**Proteome of a genome-reduced Pseudomonas putida strain, an acetate-evolved clone and a gacA/fabB double mutant grown on acetate**

A genome-reduced derivative of the soil bacterium Pseudomonas putida KT2440 was evolved in the laboratory for tolerance to acetate, which is toxic at the high concentrations needed to support growth on this two-carbon substrate. The parental strain, an evolved tolerant clone, and the parental strain carrying two point mutations found in evolution (gacA E197K and fabB L77P) were each grown in minimal medium with 100 mM acetate and harvested in mid-exponential phase. GacA is the response regulator of the GacS/GacA two-component system, which controls many secreted and surface-associated functions in pseudomonads. FabB is the beta-ketoacyl-ACP synthase I of fatty-acid biosynthesis.

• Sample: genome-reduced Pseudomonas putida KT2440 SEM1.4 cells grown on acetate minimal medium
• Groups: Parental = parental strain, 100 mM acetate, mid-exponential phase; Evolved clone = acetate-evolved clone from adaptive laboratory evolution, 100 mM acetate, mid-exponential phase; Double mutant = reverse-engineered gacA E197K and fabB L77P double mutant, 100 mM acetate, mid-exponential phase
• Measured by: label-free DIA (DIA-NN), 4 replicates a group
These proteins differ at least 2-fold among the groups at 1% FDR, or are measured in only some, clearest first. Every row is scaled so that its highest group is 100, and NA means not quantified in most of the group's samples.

Extracellular protein, putative (PP_0570): Parental = 100, Evolved clone = <1, Double mutant = <1; Uricase/urate oxidase (PP_3099): Parental = 100, Evolved clone = <1, Double mutant = 1; Chaperone-associated ATPase, putative (PP_3095): Parental = 100, Evolved clone = 2, Double mutant = 4; ImpA N-terminal domain-containing protein (PP_3088): Parental = 100, Evolved clone = NA, Double mutant = <1; Adhesin (PP_0765): Parental = 100, Evolved clone = 2, Double mutant = 6; Type VI secretion system baseplate subunit TssK (PP_3093): Parental = 100, Evolved clone = 2, Double mutant = 2; Transcriptional regulator, LysR family (PP_3179): Parental = 4, Evolved clone = 72, Double mutant = 100; Rhs-related protein (PP_3108): Parental = 100, Evolved clone = NA, Double mutant = <1; Type VI secretion protein (PP_3100): Parental = 100, Evolved clone = NA, Double mutant = 1; LysM domain protein (PP_0258): Parental = 100, Evolved clone = 8, Double mutant = 4; Helicase HerA central domain-containing protein (PP_4448): Parental = 100, Evolved clone = <1, Double mutant = 9; L-seryl-tRNA(Sec) selenium transferase (selA): Parental = 100, Evolved clone = 2, Double mutant = 7; DUF1329 domain-containing protein (PP_0766): Parental = 100, Evolved clone = 6, Double mutant = 12; Sensor histidine kinase/response regulator (PP_3761): Parental = 100, Evolved clone = 2, Double mutant = 4; O-acetylhomoserine sulfhydrylase (metY): Parental = 100, Evolved clone = 2, Double mutant = 3; Fumarate hydratase class II (fumC-1): Parental = 3, Evolved clone = 100, Double mutant = 70.
DUF2934 domain-containing protein (PP_4054): Parental = 100, Evolved clone = 5, Double mutant = 4; Glycogen operon protein GlgX homolog (glgX): Parental = 100, Evolved clone = 2, Double mutant = 4; Glycosyl transferase, putative (PP_1786): Parental = 100, Evolved clone = 14, Double mutant = 14; Cold-shock protein CspD (cspD): Parental = 100, Evolved clone = 3, Double mutant = NA; DUF945 domain-containing protein (PP_1230): Parental = 100, Evolved clone = 9, Double mutant = 11; Agglutination protein (tolC): Parental = 100, Evolved clone = 16, Double mutant = 20; Cyclopropane-fatty-acyl-phospholipid synthase, putative (PP_5365): Parental = 100, Evolved clone = 10, Double mutant = 34; DNA-binding protein HU-beta (hupB): Parental = 95, Evolved clone = 16, Double mutant = 100; Outer membrane efflux protein (PP_4923): Parental = 100, Evolved clone = 5, Double mutant = 2; Enoly-coenzyme A hydratase/isomerase family protein (PP_3491): Parental = 100, Evolved clone = 5, Double mutant = 13; Aldolase/synthase, putative (PP_1791): Parental = 100, Evolved clone = 4, Double mutant = 15; Acetyl-CoA hydrolase/transferase family protein (PP_0154): Parental = 22, Evolved clone = 100, Double mutant = 35; DNA helicase-related protein (PP_3691): Parental = 100, Evolved clone = NA, Double mutant = 4; DUF1795 domain-containing protein (PP_3107): Parental = 100, Evolved clone = 9, Double mutant = 12; Endonuclease III (nth): Parental = NA, Evolved clone = 3, Double mutant = 100; Acyl-CoA dehydrogenase, putative (PP_1893): Parental = 100, Evolved clone = 7, Double mutant = 5.
1,4-alpha-glucan branching enzyme GlgB (glgB): Parental = 100, Evolved clone = NA, Double mutant = 3; Protein kinase (PP_0397): Parental = 100, Evolved clone = 12, Double mutant = 31; Branched-chain amino acid ABC transporter, periplasmic amino acid-binding protein (braC): Parental = 100, Evolved clone = 6, Double mutant = 33; ATP-binding protein (PP_3988): Parental = 100, Evolved clone = 5, Double mutant = 6; Long-chain-fatty-acid--CoA ligase (fadD2): Parental = 100, Evolved clone = 4, Double mutant = 13; Glutathione S-transferase family protein (PP_3742): Parental = 100, Evolved clone = 8, Double mutant = 5; Phosphomannomutase/phosphoglucomutase (algC): Parental = 100, Evolved clone = 7, Double mutant = 12; Aminotransferase, class III (PP_4421): Parental = 10, Evolved clone = 100, Double mutant = 58; DUF748 domain-containing protein (PP_4704): Parental = 100, Evolved clone = 8, Double mutant = 10; Type VI secretion system effector, Hcp1 family (PP_3089): Parental = 100, Evolved clone = 20, Double mutant = 24; Non-ribosomal peptide synthetase domain protein, putative (PP_4220): Parental = 4, Evolved clone = 71, Double mutant = 100; Cell division topological specificity factor (minE): Parental = 100, Evolved clone = 9, Double mutant = 21; Alcohol dehydrogenase, zinc-containing (PP_1816): Parental = 100, Evolved clone = 7, Double mutant = 29; Response regulator (PP_2165): Parental = 92, Evolved clone = 100, Double mutant = 9; Glucose-1-phosphate thymidylyltransferase (rmlA): Parental = 100, Evolved clone = 15, Double mutant = 19; Fumarate hydratase class II (fumC): Parental = 100, Evolved clone = 20, Double mutant = 24.
Diaminobutyrate-2-oxoglutarate transaminase (PP_4223): Parental = 9, Evolved clone = 100, Double mutant = 70; Alkyl hydroperoxide reductase AhpD (PP_2422): Parental = 100, Evolved clone = 6, Double mutant = 10; Succinate--CoA ligase [ADP-forming] subunit beta (sucC): Parental = 33, Evolved clone = 100, Double mutant = 37; UPF0312 protein PP_4981 (PP_4981): Parental = 100, Evolved clone = NA, Double mutant = 8; Succinyl-CoA ligase (sucD): Parental = 35, Evolved clone = 100, Double mutant = 38; Organic hydroperoxide resistance protein (ohr): Parental = 100, Evolved clone = 13, Double mutant = 28; dTDP-4-dehydrorhamnose 3,5-epimerase (rmlC): Parental = 100, Evolved clone = 12, Double mutant = 11; Lipoprotein, rare lipoprotein A family (PP_4804): Parental = 11, Evolved clone = 79, Double mutant = 100; Membrane fusion protein (PP_5206): Parental = 100, Evolved clone = 4, Double mutant = 25; Aconitate hydratase (acnA): Parental = 100, Evolved clone = 13, Double mutant = 17; Uncharacterized protein (PP_3106): Parental = 100, Evolved clone = 13, Double mutant = 52; RNA polymerase sigma factor RpoS (rpoS): Parental = 100, Evolved clone = 26, Double mutant = 34; Transcription elongation factor GreA (greA): Parental = 100, Evolved clone = 10, Double mutant = 26; ThiJ/PfpI family protein (PP_0893): Parental = 100, Evolved clone = 21, Double mutant = 22; Transcriptional regulator, LysR family (PP_0371): Parental = NA, Evolved clone = 100, Double mutant = 8; UPF0229 protein PP_0396 (PP_0396): Parental = 100, Evolved clone = 15, Double mutant = 17.
Isocitrate dehydrogenase (icd): Parental = 100, Evolved clone = 15, Double mutant = 21; 3-methylcrotonyl-CoA carboxylase, beta subunit, putative (PP_4065): Parental = 90, Evolved clone = 15, Double mutant = 100; Activator of Hsp90 ATPase homologue 1/2-like C-terminal domain-containing protein (PP_4554): Parental = 100, Evolved clone = 13, Double mutant = 11; Peptidase, putative (PP_1908): Parental = 100, Evolved clone = 21, Double mutant = 49; Methylmalonate-semialdehyde dehydrogenase (mmsA-1): Parental = 28, Evolved clone = 100, Double mutant = 54; Probable thiol peroxidase (tpx): Parental = 100, Evolved clone = 18, Double mutant = 42; Pyrimidine/purine nucleoside phosphorylase (ppnP): Parental = 100, Evolved clone = 12, Double mutant = 28; Endoribonuclease (PP_5303): Parental = 100, Evolved clone = 21, Double mutant = 32; Malonyl CoA-acyl carrier protein transacylase (fabD): Parental = 100, Evolved clone = 8, Double mutant = 32; Peptidase (PP_3797): Parental = 15, Evolved clone = 100, Double mutant = 95; Glutaminase-asparaginase (ansB): Parental = 100, Evolved clone = 26, Double mutant = 73; NADH dehydrogenase (ndh): Parental = 35, Evolved clone = 83, Double mutant = 100; Polyphosphate kinase-2-related domain-containing protein (PP_1752): Parental = 100, Evolved clone = 25, Double mutant = 30; Translational regulator CsrA (csrA): Parental = 100, Evolved clone = 20, Double mutant = 17; HIT family protein (PP_0428): Parental = 100, Evolved clone = 13, Double mutant = 15; ACT domain protein (PP_0357): Parental = 100, Evolved clone = 10, Double mutant = 21.
Outer membrane ferripyoverdine receptor (fpvA): Parental = 33, Evolved clone = 95, Double mutant = 100; Acetyl-coenzyme A synthetase 1 (acsA1): Parental = 81, Evolved clone = 34, Double mutant = 100; Uncharacterized protein (PP_1795): Parental = 100, Evolved clone = NA, Double mutant = 20; Adenylate kinase (adk): Parental = 100, Evolved clone = 19, Double mutant = 42; Antioxidant protein LsfA (lsfA): Parental = 100, Evolved clone = 11, Double mutant = 14; DUF883 domain-containing protein (PP_2105): Parental = 100, Evolved clone = 30, Double mutant = 33; Alpha-1,4 glucan phosphorylase (glgP): Parental = 100, Evolved clone = 17, Double mutant = 18; Glycosyl transferase, group 2 family protein (PP_1792): Parental = 100, Evolved clone = 12, Double mutant = 14; DUF541 domain-containing protein (PP_0886): Parental = 100, Evolved clone = 17, Double mutant = 40; Ferric siderophore transport system protein ExbB (exbB): Parental = 35, Evolved clone = 80, Double mutant = 100; Superoxide dismutase [Fe] (sodB): Parental = 100, Evolved clone = 23, Double mutant = 28; DnaK protein, putative (PP_4849): Parental = 12, Evolved clone = 100, Double mutant = 84; Quinone reductase (chrR): Parental = 100, Evolved clone = 20, Double mutant = 21; Iron ABC transporter, periplasmic iron-binding protein, putative (PP_4881): Parental = 100, Evolved clone = 15, Double mutant = 54; Oxidoreductase, aldo/keto reductase family (PP_1314): Parental = 100, Evolved clone = 17, Double mutant = 20; Universal stress protein family (PP_2648): Parental = 100, Evolved clone = 21, Double mutant = 16.
Pyridoxine/pyridoxamine 5'-phosphate oxidase (pdxH): Parental = 100, Evolved clone = NA, Double mutant = 20; Beta-ketothiolase (PP_3754): Parental = 100, Evolved clone = 32, Double mutant = 35; ABC transporter, periplasmic binding protein, putative (PP_0112): Parental = 100, Evolved clone = NA, Double mutant = 16; Translation initiation factor SUI1 (PP_0566): Parental = 28, Evolved clone = 100, Double mutant = 88; Type IV pili response regulator PilH (pilH): Parental = 100, Evolved clone = 15, Double mutant = 31; Putrescine ABC transporter, periplasmic putrescine-binding protein (potF-2): Parental = 100, Evolved clone = 20, Double mutant = 46; 3-oxoacyl-(Acyl-carrier-protein) reductase (PP_0581): Parental = 100, Evolved clone = 17, Double mutant = 25; Amino acid ABC transporter, periplasmic amino acid-binding protein (PP_1071): Parental = 100, Evolved clone = 27, Double mutant = 95; UPF0250 protein PP_4802 (PP_4802): Parental = 100, Evolved clone = 22, Double mutant = 43; Aspartyl/asparaginy/proline hydroxylase domain-containing protein (PP_4570): Parental = 100, Evolved clone = 27, Double mutant = 45; Glycerol kinase (glpK): Parental = 100, Evolved clone = 18, Double mutant = 53; Peptidyl-prolyl cis-trans isomerase C (ppiC-2): Parental = 100, Evolved clone = 21, Double mutant = 26; ATP-dependent dethiobiotin synthetase BioD (bioD): Parental = 100, Evolved clone = 21, Double mutant = 66; Transcriptional regulator Anr (anr): Parental = 100, Evolved clone = 38, Double mutant = 41; Transcriptional regulatory protein PhoP (phoP): Parental = 100, Evolved clone = 29, Double mutant = 39; Ferric siderophore transport system, inner membrane protein ExbD (exbD): Parental = 29, Evolved clone = 51, Double mutant = 100.
Acyl-CoA dehydrogenase, putative (PP_0368): Parental = 100, Evolved clone = 38, Double mutant = 51; Universal stress protein (PP_2132): Parental = 100, Evolved clone = 18, Double mutant = 50; Surface adhesion protein, putative (PP_0168): Parental = 100, Evolved clone = 21, Double mutant = NA; ABC transporter, ATP-binding protein (PP_2936): Parental = 26, Evolved clone = 100, Double mutant = 80; Elongation factor P (efp): Parental = 100, Evolved clone = 30, Double mutant = 41; Lipoprotein, putative (PP_0139): Parental = 100, Evolved clone = 31, Double mutant = 31; Uncharacterized protein (PP_3611): Parental = 100, Evolved clone = NA, Double mutant = 16; DUF883 domain-containing protein (PP_2189): Parental = 100, Evolved clone = 34, Double mutant = 36; DUF4399 domain-containing protein (PP_5156): Parental = 100, Evolved clone = 26, Double mutant = 34; Thiamine pyrophosphate-binding protein (PP_3798): Parental = 23, Evolved clone = 92, Double mutant = 100; Glutamine synthetase, putative (PP_3148): Parental = 31, Evolved clone = 99, Double mutant = 100; Thioredoxin (trx-2): Parental = 100, Evolved clone = 34, Double mutant = 43; Donor of Fe2+ and regulator of cysteine desulfurase activity (PP_0848): Parental = 100, Evolved clone = 21, Double mutant = 34; Acyl carrier protein (acpP): Parental = 100, Evolved clone = 34, Double mutant = 44; Peptidyl-prolyl cis-trans isomerase (ppiB): Parental = 100, Evolved clone = 32, Double mutant = 46; Phosphoenolpyruvate carboxylase (ppc): Parental = 100, Evolved clone = 39, Double mutant = 66.
L-threonine aldolase (PP_0321): Parental = 100, Evolved clone = 26, Double mutant = 49; Imidazole glycerol phosphate synthase subunit HisF (hisF): Parental = 22, Evolved clone = 91, Double mutant = 100; Glucose dehydrogenase (Pyrroloquinoline-quinone) (gcd): Parental = 100, Evolved clone = 30, Double mutant = 28; Nitrogen regulatory protein P-II (PP_5234): Parental = 100, Evolved clone = 38, Double mutant = 30; Aldehyde dehydrogenase family protein (PP_0545): Parental = 100, Evolved clone = 41, Double mutant = 38; Xenobiotic reductase, putative (PP_1478): Parental = 100, Evolved clone = 45, Double mutant = 52; Enoyl-CoA hydratase, R-specific (phaJ1): Parental = 100, Evolved clone = 27, Double mutant = 62; Acetyltransferase, GNAT family (PP_0541): Parental = 100, Evolved clone = 28, Double mutant = 42; Type IV piliation protein (PP_0395): Parental = 100, Evolved clone = NA, Double mutant = 25; Transaldolase (tal): Parental = 100, Evolved clone = 26, Double mutant = 38; Ribosome-recycling factor (frr): Parental = 100, Evolved clone = 29, Double mutant = 38; Acyl-CoA dehydrogenase family protein (PP_0370): Parental = 100, Evolved clone = 34, Double mutant = 64; Methyl-accepting chemotaxis transducer (PP_1488): Parental = 100, Evolved clone = 40, Double mutant = 50; Sodium-solute symporter/sensory box histidine kinase/response regulator, putative (PP_1695): Parental = 100, Evolved clone = 37, Double mutant = 72; OmpA family protein (PP_1502): Parental = 100, Evolved clone = NA, Double mutant = 31; N-carbamoyl-beta-alanine amidohydrolase, putative (PP_4034): Parental = 100, Evolved clone = 42, Double mutant = 41.
Cold-shock domain family protein (PP_0985): Parental = 100, Evolved clone = 50, Double mutant = 43; Thiosulfate sulfurtransferase, putative (PP_5118): Parental = 100, Evolved clone = 29, Double mutant = 29; 3-oxoacyl-(Acyl-carrier-protein) synthase I (fabB): Parental = 100, Evolved clone = 43, Double mutant = 43; Outer membrane protein OprE3 (oprQ): Parental = 100, Evolved clone = 50, Double mutant = 71; Amino acid ABC transporter, ATP-binding protein (PP_1068): Parental = 54, Evolved clone = 39, Double mutant = 100; RNA polymerase-binding transcription factor DksA (dksA): Parental = 100, Evolved clone = 37, Double mutant = 46; dTDP-glucose 4,6-dehydratase (rmlB): Parental = 100, Evolved clone = 49, Double mutant = 41; Amino acid ABC transporter, permease protein (PP_1070): Parental = 56, Evolved clone = 43, Double mutant = 100; dTDP-4-dehydrorhamnose reductase (rmlD): Parental = 100, Evolved clone = 33, Double mutant = 43; N-carbamoyl-beta-alanine amidohydrolase, putative (PP_0614): Parental = 100, Evolved clone = 39, Double mutant = 40; Transcriptional regulator, LysR family (PP_5309): Parental = 100, Evolved clone = 49, Double mutant = 50; ABC transporter, ATP-binding protein, putative (PP_1078): Parental = 44, Evolved clone = 100, Double mutant = 100; PhoH family protein (PP_1291): Parental = 100, Evolved clone = 59, Double mutant = 46; CobW/P47K family protein (PP_4639): Parental = 100, Evolved clone = 34, Double mutant = 50; Acetyl-CoA carboxylase, biotin carboxylase, putative (PP_4067): Parental = 100, Evolved clone = 37, Double mutant = 93; Beta-alanine--pyruvate transaminase (PP_0596): Parental = 44, Evolved clone = 100, Double mutant = 56.
Isovaleryl-CoA dehydrogenase (ivd): Parental = 100, Evolved clone = 47, Double mutant = 88; Carbon starvation protein CstA (cstA): Parental = 100, Evolved clone = 44, Double mutant = 72; Catalase-peroxidase (katG): Parental = 100, Evolved clone = 42, Double mutant = 53; ABC transporter, ATP-binding protein (PP_1895): Parental = 100, Evolved clone = 55, Double mutant = 40; Nitroreductase family protein (PP_4588): Parental = 100, Evolved clone = 41, Double mutant = 56; Peptide chain release factor 3 (prfC): Parental = 45, Evolved clone = 100, Double mutant = 83; Glutathione S-transferase family protein (PP_2474): Parental = 43, Evolved clone = 100, Double mutant = 60; Betaine aldehyde dehydrogenase (betB): Parental = 46, Evolved clone = 43, Double mutant = 100; Ribonuclease T (rnt): Parental = 42, Evolved clone = 100, Double mutant = 72; Betaine aldehyde dehydrogenase, putative (PP_1481): Parental = 100, Evolved clone = 50, Double mutant = 61; Citrate synthase (PP_2335): Parental = 100, Evolved clone = 45, Double mutant = 64; tRNA-cytidine(32) 2-sulfurtransferase (ttcA): Parental = 47, Evolved clone = 100, Double mutant = 99; Glutamate synthase, small subunit, putative (PP_4037): Parental = 100, Evolved clone = 61, Double mutant = 48; 3-hydroxyisobutyrate dehydrogenase (mmsB): Parental = 100, Evolved clone = 49, Double mutant = 87; ATP-dependent helicase HrpA (hrpA): Parental = 45, Evolved clone = 97, Double mutant = 100; Cold shock protein CspA (cspA-2): Parental = 100, Evolved clone = 46, Double mutant = 48.
Alginate biosynthesis protein PprA (pprA): Parental = 100, Evolved clone = NA, Double mutant = 47; 6-phosphogluconate dehydrogenase (gnd): Parental = 100, Evolved clone = 46, Double mutant = 48; Cell division protein (PP_1998): Parental = 100, Evolved clone = 43, Double mutant = 74; Alcohol dehydrogenase, zinc-containing (PP_2476): Parental = 45, Evolved clone = 100, Double mutant = 61; Dodecin flavoprotein (PP_0086): Parental = 100, Evolved clone = 48, Double mutant = 47; Soluble lytic transglycosylase, putative (PP_2130): Parental = 91, Evolved clone = 47, Double mutant = 100; DNA-binding response regulator (PP_1635): Parental = 100, Evolved clone = 47, Double mutant = 69; Dihydroorotate dehydrogenase family protein (PP_4038): Parental = 100, Evolved clone = 59, Double mutant = 48; Type VI secretion system lipoprotein TssJ (PP_3094): Parental = 100, Evolved clone = NA, Double mutant = NA; Dehydrogenase subunit, putative (PP_1661): Parental = 100, Evolved clone = NA, Double mutant = NA; Sarcosine oxidase, putative (PP_3775): Parental = 100, Evolved clone = NA, Double mutant = NA; Methyltransferase domain-containing protein (PP_3777): Parental = 100, Evolved clone = NA, Double mutant = NA; Conserved domain protein (PP_1246): Parental = 100, Evolved clone = NA, Double mutant = NA; Type VI secretion system baseplate subunit TssF (PP_3097): Parental = 100, Evolved clone = NA, Double mutant = NA; Cytochrome C (PP_1659): Parental = 100, Evolved clone = NA, Double mutant = NA; Syringomycin biosynthesis enzyme 2 (PP_3783): Parental = 100, Evolved clone = NA, Double mutant = NA.
Oxygen-independent Coproporphyrinogen III oxidase family protein (PP_3781): Parental = 100, Evolved clone = NA, Double mutant = NA; Conserved domain protein (PP_3784): Parental = 100, Evolved clone = NA, Double mutant = NA; SPFH domain/Band 7 family protein (PP_4834): Parental = 100, Evolved clone = NA, Double mutant = NA; N(4)-bis(aminopropyl)spermidine synthase C-terminal domain-containing protein (PP_5395): Parental = 100, Evolved clone = NA, Double mutant = NA; Pyrroline-5-carboxylate reductase (proC-1): Parental = 100, Evolved clone = NA, Double mutant = NA; ImcF-like family protein (PP_3091): Parental = 100, Evolved clone = NA, Double mutant = NA.

Type VI secretion system proteins encoded around PP_3088–PP_3108, including the baseplate subunit TssK, an ImpA-domain protein and an Rhs-related protein, peak in the parental strain and fall to near or below detection in both the evolved clone and the double mutant. This fits the gacA mutation weakening the Gac regulon. The TCA-cycle enzymes fumarate hydratase FumC-1 and succinyl-CoA ligase SucC are highest in the evolved clone, while a LysR-family regulator (PP_3179) is highest in the double mutant.